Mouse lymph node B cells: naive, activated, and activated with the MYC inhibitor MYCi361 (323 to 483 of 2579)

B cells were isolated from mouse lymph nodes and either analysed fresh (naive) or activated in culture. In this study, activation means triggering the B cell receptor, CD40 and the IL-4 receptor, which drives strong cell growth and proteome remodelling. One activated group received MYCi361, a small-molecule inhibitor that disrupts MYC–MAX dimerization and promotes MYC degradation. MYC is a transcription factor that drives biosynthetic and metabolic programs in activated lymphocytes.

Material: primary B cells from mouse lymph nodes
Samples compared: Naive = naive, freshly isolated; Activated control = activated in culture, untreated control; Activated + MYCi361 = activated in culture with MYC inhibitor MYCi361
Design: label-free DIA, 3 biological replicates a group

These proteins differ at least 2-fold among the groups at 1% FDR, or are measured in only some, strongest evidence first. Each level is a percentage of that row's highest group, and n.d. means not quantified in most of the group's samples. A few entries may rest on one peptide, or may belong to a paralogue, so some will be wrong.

{"symbol": "Ccdc71", "description": "Coiled-coil domain-containing protein 71", "Naive": 100, "Activated control": 11, "Activated + MYCi361": 13}
{"symbol": "Morf4l2", "description": "Mortality factor 4-like protein 2", "Naive": 20, "Activated control": 100, "Activated + MYCi361": 81}
{"symbol": "Slc35c1", "description": "GDP-fucose transporter 1", "Naive": 100, "Activated control": 43, "Activated + MYCi361": 11}
{"symbol": "Timm13", "description": "Mitochondrial import inner membrane translocase subunit Tim13", "Naive": 20, "Activated control": 100, "Activated + MYCi361": 80}
{"symbol": "R3hdm1", "description": "B9R3hdm1 protein", "Naive": 14, "Activated control": 100, "Activated + MYCi361": 88}
{"symbol": "Irf4", "description": "Interferon regulatory factor 4", "Naive": 20, "Activated control": 79, "Activated + MYCi361": 100}
{"symbol": "Pdp2", "description": "[Pyruvate dehydrogenase [acetyl-transferring]]-phosphatase 2, mitochondrial", "Naive": 14, "Activated control": 100, "Activated + MYCi361": 60}
{"symbol": "Rcor3", "description": "REST corepressor 3", "Naive": 9, "Activated control": "n.d.", "Activated + MYCi361": 100}
{"symbol": "Tcf25", "description": "Ribosome quality control complex subunit TCF25", "Naive": 16, "Activated control": 100, "Activated + MYCi361": 48}
{"symbol": "Ghdc", "description": "GH3 domain-containing protein", "Naive": 100, "Activated control": 6, "Activated + MYCi361": 34}
{"symbol": "Aamp", "description": "J3Angio-associated migratory protein", "Naive": 18, "Activated control": 100, "Activated + MYCi361": 70}
{"symbol": "Tagln3", "description": "Transgelin-3", "Naive": 100, "Activated control": 21, "Activated + MYCi361": 30}
{"symbol": "Ctps1", "description": "CTP synthase 1", "Naive": 22, "Activated control": 100, "Activated + MYCi361": 67}
{"symbol": "Pphln1", "description": "Periphilin-1", "Naive": 100, "Activated control": 17, "Activated + MYCi361": 20}
{"symbol": "Rps28", "description": "Small ribosomal subunit protein eS28", "Naive": 24, "Activated control": 100, "Activated + MYCi361": 65}
{"symbol": "Chrac1", "description": "Chromatin accessibility complex protein 1", "Naive": 100, "Activated control": 16, "Activated + MYCi361": 31}
{"symbol": "Cd55", "description": "Complement decay-accelerating factor, GPI-anchored", "Naive": 100, "Activated control": "n.d.", "Activated + MYCi361": 14}
{"symbol": "Gsto1", "description": "Glutathione S-transferase omega-1", "Naive": 19, "Activated control": 87, "Activated + MYCi361": 100}
{"symbol": "Rps20", "description": "Small ribosomal subunit protein uS10", "Naive": 20, "Activated control": 100, "Activated + MYCi361": 60}
{"symbol": "Nifk", "description": "MKI67 FHA domain-interacting nucleolar phosphoprotein", "Naive": 23, "Activated control": 100, "Activated + MYCi361": 69}
{"symbol": "Lonp2", "description": "Lon protease homolog 2, peroxisomal", "Naive": 18, "Activated control": 100, "Activated + MYCi361": 100}
{"symbol": "Slc1a5", "description": "Neutral amino acid transporter B(0)", "Naive": 20, "Activated control": 100, "Activated + MYCi361": 96}
{"symbol": "Arpp19", "description": "cAMP-regulated phosphoprotein 19", "Naive": 19, "Activated control": 100, "Activated + MYCi361": 64}
{"symbol": "Far1", "description": "Fatty acyl-CoA reductase 1", "Naive": 14, "Activated control": 100, "Activated + MYCi361": 46}
{"symbol": "Eif3j2", "description": "Eukaryotic translation initiation factor 3 subunit J-B", "Naive": 23, "Activated control": 100, "Activated + MYCi361": 71}
{"symbol": "Msto1", "description": "Protein misato homolog 1", "Naive": 20, "Activated control": 100, "Activated + MYCi361": 71}
{"symbol": "Cbx7", "description": "Chromobox protein homolog 7", "Naive": 100, "Activated control": "n.d.", "Activated + MYCi361": 15}
{"symbol": "Polr1c", "description": "DNA-directed RNA polymerases I and III subunit RPAC1", "Naive": 19, "Activated control": 100, "Activated + MYCi361": 56}
{"symbol": "Kmo", "description": "Kynurenine 3-monooxygenase", "Naive": 100, "Activated control": 20, "Activated + MYCi361": 40}
{"symbol": "Dgcr8", "description": "Microprocessor complex subunit DGCR8", "Naive": 17, "Activated control": 100, "Activated + MYCi361": 45}
{"symbol": "Bank1", "description": "B-cell scaffold protein with ankyrin repeats", "Naive": 100, "Activated control": 18, "Activated + MYCi361": 24}
{"symbol": "Sh2d3c", "description": "SH2 domain-containing protein 3C", "Naive": 100, "Activated control": 27, "Activated + MYCi361": 13}
{"symbol": "Csad", "description": "Cysteine sulfinic acid decarboxylase", "Naive": 100, "Activated control": "n.d.", "Activated + MYCi361": 14}
{"symbol": "Utp25", "description": "U3 small nucleolar RNA-associated protein 25 homolog", "Naive": 21, "Activated control": 100, "Activated + MYCi361": 97}
{"symbol": "Abraxas1", "description": "BRCA1-A complex subunit Abraxas 1", "Naive": 100, "Activated control": 10, "Activated + MYCi361": 32}
{"symbol": "Wdr26", "description": "WD repeat-containing protein 26", "Naive": 21, "Activated control": 100, "Activated + MYCi361": 85}
{"symbol": "Cdc123", "description": "Translation initiation factor eIF2 assembly protein", "Naive": 18, "Activated control": 100, "Activated + MYCi361": 54}
{"symbol": "Entpd5", "description": "Ectonucleoside triphosphate diphosphohydrolase 5", "Naive": 100, "Activated control": 20, "Activated + MYCi361": 30}
{"symbol": "Prkca", "description": "Protein kinase C alpha type", "Naive": 18, "Activated control": 100, "Activated + MYCi361": 82}
{"symbol": "Pole2", "description": "DNA polymerase epsilon subunit 2", "Naive": "n.d.", "Activated control": 100, "Activated + MYCi361": 6}
{"symbol": "Foxo1", "description": "Forkhead box protein O1", "Naive": 100, "Activated control": 12, "Activated + MYCi361": 15}
{"symbol": "Gosr2", "description": "Golgi SNAP receptor complex member 2", "Naive": 100, "Activated control": 16, "Activated + MYCi361": 24}
{"symbol": "Samd9l", "description": "Sterile alpha motif domain-containing protein 9-like", "Naive": 100, "Activated control": 19, "Activated + MYCi361": 33}
{"symbol": "Gdpgp1", "description": "GDP-D-glucose phosphorylase 1", "Naive": 100, "Activated control": 18, "Activated + MYCi361": 37}
{"symbol": "Fdps", "description": "Farnesyl pyrophosphate synthase", "Naive": 17, "Activated control": 100, "Activated + MYCi361": 72}
{"symbol": "Nob1", "description": "RNA-binding protein NOB1", "Naive": 22, "Activated control": 100, "Activated + MYCi361": 79}
{"symbol": "Ppm1m", "description": "Protein phosphatase 1M", "Naive": 100, "Activated control": 16, "Activated + MYCi361": 26}
{"symbol": "Rnf181", "description": "E3 ubiquitin-protein ligase RNF181", "Naive": 17, "Activated control": 100, "Activated + MYCi361": 83}
{"symbol": "Tnpo2", "description": "Transportin-2", "Naive": 21, "Activated control": 100, "Activated + MYCi361": 98}
{"symbol": "Mgst3", "description": "Glutathione S-transferase 3, mitochondrial", "Naive": 100, "Activated control": "n.d.", "Activated + MYCi361": 12}
{"symbol": "Jakmip1", "description": "Janus kinase and microtubule-interacting protein 1", "Naive": 100, "Activated control": 13, "Activated + MYCi361": 28}
{"symbol": "P01881", "description": "Ig delta chain C region secreted form", "Naive": 100, "Activated control": 20, "Activated + MYCi361": 26}
{"symbol": "Lin54", "description": "Protein lin-54 homolog", "Naive": 100, "Activated control": "n.d.", "Activated + MYCi361": 14}
{"symbol": "Fasn", "description": "Fatty acid synthase", "Naive": 19, "Activated control": 100, "Activated + MYCi361": 72}
{"symbol": "Tec", "description": "Tyrosine-protein kinase Tec", "Naive": 100, "Activated control": 12, "Activated + MYCi361": 18}
{"symbol": "Ddx28", "description": "Probable ATP-dependent RNA helicase DDX28", "Naive": 18, "Activated control": 100, "Activated + MYCi361": 96}
{"symbol": "Fam118b", "description": "Protein FAM118B", "Naive": 21, "Activated control": 87, "Activated + MYCi361": 100}
{"symbol": "Pus7", "description": "Pseudouridylate synthase 7 homolog", "Naive": 24, "Activated control": 100, "Activated + MYCi361": 96}
{"symbol": "Znf740", "description": "Zinc finger protein 740", "Naive": 100, "Activated control": 19, "Activated + MYCi361": 41}
{"symbol": "Abcd1", "description": "ATP-binding cassette sub-family D member 1", "Naive": 100, "Activated control": 22, "Activated + MYCi361": 29}
{"symbol": "Hmox1", "description": "Heme oxygenase 1", "Naive": "n.d.", "Activated control": 12, "Activated + MYCi361": 100}
{"symbol": "Hectd3", "description": "E3 ubiquitin-protein ligase HECTD3", "Naive": 100, "Activated control": 21, "Activated + MYCi361": 30}
{"symbol": "Cisd3", "description": "CDGSH iron-sulfur domain-containing protein 3, mitochondrial", "Naive": 100, "Activated control": 18, "Activated + MYCi361": 34}
{"symbol": "Uba7", "description": "Ubiquitin-like modifier-activating enzyme 7", "Naive": 100, "Activated control": 22, "Activated + MYCi361": 39}
{"symbol": "Nucb1", "description": "Nucleobindin-1", "Naive": 64, "Activated control": 100, "Activated + MYCi361": 14}
{"symbol": "Rps2", "description": "Small ribosomal subunit protein uS5", "Naive": 19, "Activated control": 100, "Activated + MYCi361": 56}
{"symbol": "Ngrn", "description": "Neugrin", "Naive": 9, "Activated control": 100, "Activated + MYCi361": 91}
{"symbol": "Igkc", "description": "Immunoglobulin kappa constant", "Naive": 100, "Activated control": 19, "Activated + MYCi361": 16}
{"symbol": "Serbp1", "description": "SERPINE1 mRNA-binding protein 1", "Naive": 23, "Activated control": 100, "Activated + MYCi361": 69}
{"symbol": "Nolc1", "description": "Nucleolar and coiled-body phosphoprotein 1", "Naive": 21, "Activated control": 100, "Activated + MYCi361": 61}
{"symbol": "Fbxl6", "description": "F-box/LRR-repeat protein 6", "Naive": 12, "Activated control": 100, "Activated + MYCi361": 50}
{"symbol": "Etf1", "description": "Eukaryotic peptide chain release factor subunit 1", "Naive": 24, "Activated control": 100, "Activated + MYCi361": 75}
{"symbol": "Tktl2", "description": "Transketolase-like protein 2", "Naive": 100, "Activated control": "n.d.", "Activated + MYCi361": 12}
{"symbol": "Gspt2", "description": "Eukaryotic peptide chain release factor GTP-binding subunit ERF3B", "Naive": 19, "Activated control": 100, "Activated + MYCi361": 65}
{"symbol": "Minpp1", "description": "Multiple inositol polyphosphate phosphatase 1", "Naive": 15, "Activated control": 100, "Activated + MYCi361": 51}
{"symbol": "Elof1", "description": "Transcription elongation factor 1 homolog", "Naive": 100, "Activated control": 8, "Activated + MYCi361": 24}
{"symbol": "Zbtb2", "description": "Q3V3Zinc finger and BTB domain containing 2", "Naive": 100, "Activated control": 14, "Activated + MYCi361": 24}
{"symbol": "Polr3d", "description": "DNA-directed RNA polymerase III subunit RPC4", "Naive": 20, "Activated control": 100, "Activated + MYCi361": 81}
{"symbol": "Armc5", "description": "Armadillo repeat-containing protein 5", "Naive": 4, "Activated control": 100, "Activated + MYCi361": 38}
{"symbol": "Mtatp8", "description": "ATP synthase F(0) complex subunit 8", "Naive": 14, "Activated control": 100, "Activated + MYCi361": 92}
{"symbol": "Ezh1", "description": "Histone-lysine N-methyltransferase EZH1", "Naive": 100, "Activated control": 17, "Activated + MYCi361": 32}
{"symbol": "Acaca", "description": "Acetyl-CoA carboxylase 1", "Naive": 24, "Activated control": 100, "Activated + MYCi361": 83}
{"symbol": "Mast4", "description": "Microtubule-associated serine/threonine-protein kinase 4", "Naive": 100, "Activated control": "n.d.", "Activated + MYCi361": 6}
{"symbol": "Bzw2", "description": "eIF5-mimic protein 1", "Naive": 20, "Activated control": 100, "Activated + MYCi361": 72}
{"symbol": "Kif21b", "description": "Kinesin-like protein KIF21B", "Naive": 100, "Activated control": 16, "Activated + MYCi361": 48}
{"symbol": "Fahd2a", "description": "Oxaloacetate tautomerase Fahd2a, mitochondrial", "Naive": 100, "Activated control": 16, "Activated + MYCi361": 33}
{"symbol": "Nop2", "description": "28S rRNA (cytosine-C(5))-methyltransferase", "Naive": 22, "Activated control": 100, "Activated + MYCi361": 63}
{"symbol": "Rbl1", "description": "Retinoblastoma-like protein 1", "Naive": 7, "Activated control": 100, "Activated + MYCi361": 63}
{"symbol": "Agpat2", "description": "1-acyl-sn-glycerol-3-phosphate acyltransferase beta", "Naive": 100, "Activated control": 14, "Activated + MYCi361": 26}
{"symbol": "Ablim1", "description": "Actin-binding LIM protein 1", "Naive": 100, "Activated control": 24, "Activated + MYCi361": 36}
{"symbol": "Slamf7", "description": "SLAM family member 7", "Naive": 17, "Activated control": 100, "Activated + MYCi361": 81}
{"symbol": "Kdm5c", "description": "Lysine-specific demethylase 5C", "Naive": 9, "Activated control": 100, "Activated + MYCi361": 70}
{"symbol": "Hsp90ab1", "description": "Heat shock protein HSP 90-beta", "Naive": 23, "Activated control": 100, "Activated + MYCi361": 66}
{"symbol": "Lipe", "description": "Hormone-sensitive lipase", "Naive": 100, "Activated control": 17, "Activated + MYCi361": 22}
{"symbol": "Rps27", "description": "Small ribosomal subunit protein eS27", "Naive": 23, "Activated control": 100, "Activated + MYCi361": 58}
{"symbol": "Prrc2b", "description": "Protein PRRC2B", "Naive": 19, "Activated control": 100, "Activated + MYCi361": 69}
{"symbol": "Ccr6", "description": "C-C chemokine receptor type 6", "Naive": 100, "Activated control": "n.d.", "Activated + MYCi361": 13}
{"symbol": "Srfbp1", "description": "Serum response factor-binding protein 1", "Naive": 13, "Activated control": 100, "Activated + MYCi361": 64}
{"symbol": "Gaa", "description": "Lysosomal alpha-glucosidase", "Naive": 19, "Activated control": 100, "Activated + MYCi361": 74}
{"symbol": "Calhm6", "description": "Calcium homeostasis modulator protein 6", "Naive": 100, "Activated control": 16, "Activated + MYCi361": 20}
{"symbol": "Kif16b", "description": "Kinesin-like protein KIF16B", "Naive": 17, "Activated control": 100, "Activated + MYCi361": 81}
{"symbol": "Ccm2", "description": "Cerebral cavernous malformations protein 2 homolog", "Naive": 100, "Activated control": 19, "Activated + MYCi361": 37}
{"symbol": "Acss2", "description": "Acetyl-coenzyme A synthetase, cytoplasmic", "Naive": 100, "Activated control": 14, "Activated + MYCi361": 42}
{"symbol": "Dut", "description": "Deoxyuridine 5'-triphosphate nucleotidohydrolase", "Naive": 14, "Activated control": 100, "Activated + MYCi361": 27}
{"symbol": "Gimap8", "description": "GTPase IMAP family member 8", "Naive": 100, "Activated control": 24, "Activated + MYCi361": 29}
{"symbol": "Mrpl54", "description": "Large ribosomal subunit protein mL54", "Naive": 100, "Activated control": 76, "Activated + MYCi361": 19}
{"symbol": "Mydgf", "description": "Myeloid-derived growth factor", "Naive": 100, "Activated control": 63, "Activated + MYCi361": 17}
{"symbol": "Ppid", "description": "Peptidyl-prolyl cis-trans isomerase D", "Naive": 25, "Activated control": 100, "Activated + MYCi361": 66}
{"symbol": "Poc1b", "description": "POC1 centriolar protein homolog B", "Naive": 100, "Activated control": 17, "Activated + MYCi361": 21}
{"symbol": "Ccdc97", "description": "Coiled-coil domain-containing protein 97", "Naive": 19, "Activated control": 100, "Activated + MYCi361": 83}
{"symbol": "Dtl", "description": "Denticleless protein homolog", "Naive": "n.d.", "Activated control": 100, "Activated + MYCi361": 7}
{"symbol": "Katna1", "description": "Katanin p60 ATPase-containing subunit A1", "Naive": 13, "Activated control": 100, "Activated + MYCi361": 94}
{"symbol": "Uck2", "description": "Uridine-cytidine kinase 2", "Naive": 18, "Activated control": 100, "Activated + MYCi361": 51}
{"symbol": "Cntrl", "description": "Centriolin", "Naive": 100, "Activated control": 21, "Activated + MYCi361": 32}
{"symbol": "Snrpf", "description": "Small nuclear ribonucleoprotein F", "Naive": 23, "Activated control": 100, "Activated + MYCi361": 89}
{"symbol": "Jmjd7", "description": "Bifunctional peptidase and (3S)-lysyl hydroxylase Jmjd7", "Naive": 100, "Activated control": 21, "Activated + MYCi361": 17}
{"symbol": "Rrm2", "description": "Ribonucleoside-diphosphate reductase subunit M2", "Naive": "n.d.", "Activated control": 100, "Activated + MYCi361": 8}
{"symbol": "Commd8", "description": "COMM domain-containing protein 8", "Naive": 24, "Activated control": 100, "Activated + MYCi361": 77}
{"symbol": "Ppp6r2", "description": "Serine/threonine-protein phosphatase 6 regulatory subunit 2", "Naive": 100, "Activated control": "n.d.", "Activated + MYCi361": 14}
{"symbol": "Spty2d1", "description": "Protein SPT2 homolog", "Naive": 23, "Activated control": 100, "Activated + MYCi361": 85}
{"symbol": "Pfkp", "description": "ATP-dependent 6-phosphofructokinase, platelet type", "Naive": 24, "Activated control": 78, "Activated + MYCi361": 100}
{"symbol": "Creld2", "description": "Protein disulfide isomerase Creld2", "Naive": 62, "Activated control": 100, "Activated + MYCi361": 18}
{"symbol": "Vhl", "description": "von Hippel-Lindau disease tumor suppressor", "Naive": 5, "Activated control": 100, "Activated + MYCi361": 20}
{"symbol": "Fcrla", "description": "Fc receptor-like A", "Naive": 100, "Activated control": 21, "Activated + MYCi361": 30}
{"symbol": "Eif5b", "description": "Eukaryotic translation initiation factor 5B", "Naive": 26, "Activated control": 100, "Activated + MYCi361": 76}
{"symbol": "Gcsh", "description": "Glycine cleavage system H protein, mitochondrial", "Naive": 16, "Activated control": 100, "Activated + MYCi361": 38}
{"symbol": "Tbpl1", "description": "TATA box-binding protein-like 1", "Naive": 100, "Activated control": 18, "Activated + MYCi361": 38}
{"symbol": "Mapk11", "description": "Mitogen-activated protein kinase 11", "Naive": 100, "Activated control": 14, "Activated + MYCi361": 21}
{"symbol": "Serpinb9", "description": "Leukocyte elastase inhibitor", "Naive": 22, "Activated control": 100, "Activated + MYCi361": 68}
{"symbol": "Vkorc1", "description": "Vitamin K epoxide reductase complex subunit 1", "Naive": 100, "Activated control": 15, "Activated + MYCi361": 29}
{"symbol": "Cln5", "description": "Bis(monoacylglycero)phosphate synthase CLN5", "Naive": 19, "Activated control": 100, "Activated + MYCi361": 73}
{"symbol": "Trim34a", "description": "E3 ubiquitin-protein ligase TRIM34A", "Naive": 100, "Activated control": 20, "Activated + MYCi361": 30}
{"symbol": "Mrfap1", "description": "MORF4 family-associated protein 1", "Naive": 20, "Activated control": 100, "Activated + MYCi361": 44}
{"symbol": "Mgmt", "description": "Methylated-DNA--protein-cysteine methyltransferase", "Naive": 100, "Activated control": 15, "Activated + MYCi361": 40}
{"symbol": "Rps6", "description": "Small ribosomal subunit protein eS6", "Naive": 24, "Activated control": 100, "Activated + MYCi361": 57}
{"symbol": "Srpk1", "description": "SRSF protein kinase 1", "Naive": 24, "Activated control": 100, "Activated + MYCi361": 71}
{"symbol": "Rabggtb", "description": "Geranylgeranyl transferase type-2 subunit beta", "Naive": 21, "Activated control": 100, "Activated + MYCi361": 86}
{"symbol": "Imp4", "description": "U3 small nucleolar ribonucleoprotein protein IMP4", "Naive": 20, "Activated control": 100, "Activated + MYCi361": 73}
{"symbol": "Ccdc82", "description": "Coiled-coil domain-containing protein 82", "Naive": 100, "Activated control": 16, "Activated + MYCi361": "n.d."}
{"symbol": "Ube2j1", "description": "Ubiquitin-conjugating enzyme E2 J1", "Naive": 21, "Activated control": 100, "Activated + MYCi361": 81}
{"symbol": "Ncln", "description": "BOS complex subunit NCLN", "Naive": 24, "Activated control": 100, "Activated + MYCi361": 75}
{"symbol": "Utp20", "description": "Small subunit processome component 20 homolog", "Naive": 21, "Activated control": 100, "Activated + MYCi361": 64}
{"symbol": "Spata13", "description": "Spermatogenesis-associated protein 13", "Naive": 100, "Activated control": 13, "Activated + MYCi361": 31}
{"symbol": "Sfr1", "description": "Swi5-dependent recombination DNA repair protein 1 homolog", "Naive": 22, "Activated control": 100, "Activated + MYCi361": 59}
{"symbol": "Tgtp2/Tgtp1", "description": "T-cell-specific guanine nucleotide triphosphate-binding protein 2", "Naive": 100, "Activated control": 27, "Activated + MYCi361": 18}
{"symbol": "Cdk5rap1", "description": "Mitochondrial tRNA methylthiotransferase CDK5RAP1", "Naive": 13, "Activated control": 93, "Activated + MYCi361": 100}
{"symbol": "Uqcrq", "description": "Cytochrome b-c1 complex subunit 8", "Naive": 100, "Activated control": 8, "Activated + MYCi361": 13}
{"symbol": "Igkv9-120", "description": "Immunoglobulin kappa chain variable 9-120", "Naive": 100, "Activated control": 21, "Activated + MYCi361": 21}
{"symbol": "Tfdp1", "description": "Transcription factor Dp-1", "Naive": 6, "Activated control": 100, "Activated + MYCi361": 17}
{"symbol": "Noa1", "description": "Nitric oxide-associated protein 1", "Naive": 16, "Activated control": 100, "Activated + MYCi361": 96}
{"symbol": "Ifrd1", "description": "Interferon-related developmental regulator 1", "Naive": 13, "Activated control": 22, "Activated + MYCi361": 100}
{"symbol": "Fra10ac1", "description": "Protein FRA10AC1 homolog", "Naive": 100, "Activated control": 24, "Activated + MYCi361": 11}
{"symbol": "Jmjd6", "description": "Bifunctional arginine demethylase and lysyl-hydroxylase JMJD6", "Naive": 21, "Activated control": 100, "Activated + MYCi361": 67}
{"symbol": "Pxn", "description": "Paxillin", "Naive": 100, "Activated control": 24, "Activated + MYCi361": 32}
{"symbol": "Ampd3", "description": "AMP deaminase 3", "Naive": 100, "Activated control": 17, "Activated + MYCi361": 57}
{"symbol": "Rpl10a", "description": "Large ribosomal subunit protein uL1", "Naive": 25, "Activated control": 100, "Activated + MYCi361": 67}
{"symbol": "Arl6ip1", "description": "ADP-ribosylation factor-like protein 6-interacting protein 1", "Naive": 100, "Activated control": 14, "Activated + MYCi361": "n.d."}
{"symbol": "Irf2bp2", "description": "Interferon regulatory factor 2-binding protein 2", "Naive": 26, "Activated control": 71, "Activated + MYCi361": 100}
{"symbol": "Slc38a1", "description": "Sodium-coupled neutral amino acid symporter 1", "Naive": 18, "Activated control": 100, "Activated + MYCi361": 80}
{"symbol": "Nfx1", "description": "Transcriptional repressor NF-X1", "Naive": 21, "Activated control": 100, "Activated + MYCi361": 76}
{"symbol": "Txndc9", "description": "Thioredoxin domain-containing protein 9", "Naive": 18, "Activated control": 100, "Activated + MYCi361": 63}